## Sphingomyelin species in MCF-7 and T-47D breast cancer cells treated with giredestrant and palbociclib

MCF-7 and T-47D estrogen receptor-positive breast cancer cells were exposed for seven days to DMSO, 1 nM giredestrant (a selective estrogen receptor degrader), 200 nM palbociclib (a CDK4/6 inhibitor), or the two combined. Sphingomyelins in whole-cell lipid extracts were measured by direct-infusion mass spectrometry with differential ion mobility separation. The work belongs to a study of how endocrine therapy and CDK4/6 inhibition reshape lipid metabolism and sensitize cells to ferroptosis.

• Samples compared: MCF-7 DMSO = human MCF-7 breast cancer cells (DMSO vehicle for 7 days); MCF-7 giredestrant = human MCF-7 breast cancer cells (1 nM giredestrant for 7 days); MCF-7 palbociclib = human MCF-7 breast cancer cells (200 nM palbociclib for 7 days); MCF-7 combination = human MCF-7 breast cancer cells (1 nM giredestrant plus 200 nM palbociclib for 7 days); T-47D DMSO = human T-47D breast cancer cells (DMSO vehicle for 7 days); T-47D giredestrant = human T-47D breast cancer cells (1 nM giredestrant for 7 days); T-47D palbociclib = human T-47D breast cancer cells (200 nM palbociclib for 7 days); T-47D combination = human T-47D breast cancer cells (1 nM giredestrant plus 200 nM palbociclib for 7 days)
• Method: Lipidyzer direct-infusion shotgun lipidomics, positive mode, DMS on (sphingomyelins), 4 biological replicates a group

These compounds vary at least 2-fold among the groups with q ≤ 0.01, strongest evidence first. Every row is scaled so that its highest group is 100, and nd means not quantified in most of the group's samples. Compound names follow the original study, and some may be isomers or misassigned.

| Molecule | MCF-7 DMSO | MCF-7 giredestrant | MCF-7 palbociclib | MCF-7 combination | T-47D DMSO | T-47D giredestrant | T-47D palbociclib | T-47D combination |
| --- | --- | --- | --- | --- | --- | --- | --- | --- |
| SM 18:1;O2/26:1 | 69 | 90 | 100 | 75 | 12 | 8 | 13 | 7 |
| SM 18:1;O2/26:0 | 37 | 91 | 77 | 100 | 16 | 11 | 15 | 11 |
| SM 18:1;O2/24:1 | 93 | 86 | 100 | 77 | 35 | 27 | 45 | 35 |
| SM 18:1;O2/24:0 | 53 | 99 | 81 | 100 | 44 | 39 | 50 | 52 |
| SM 18:1;O2/20:1 | 94 | 100 | 82 | 86 | 38 | 35 | 65 | 52 |
| SM 18:1;O2/18:0 | 95 | 97 | 100 | 92 | 63 | 50 | 79 | 53 |
| SM 18:1;O2/16:0 | 52 | 48 | 52 | 50 | 69 | 94 | 71 | 100 |
| SM 18:1;O2/22:0 | 75 | 100 | 78 | 87 | 62 | 51 | 64 | 49 |

Very-long-chain sphingomyelins (24:1, 26:0, 26:1) are much more abundant in MCF-7 than in T-47D, whereas SM 16:0 is somewhat higher in T-47D. In MCF-7, SM 26:0 and SM 24:0 rise under all three drug treatments compared with vehicle.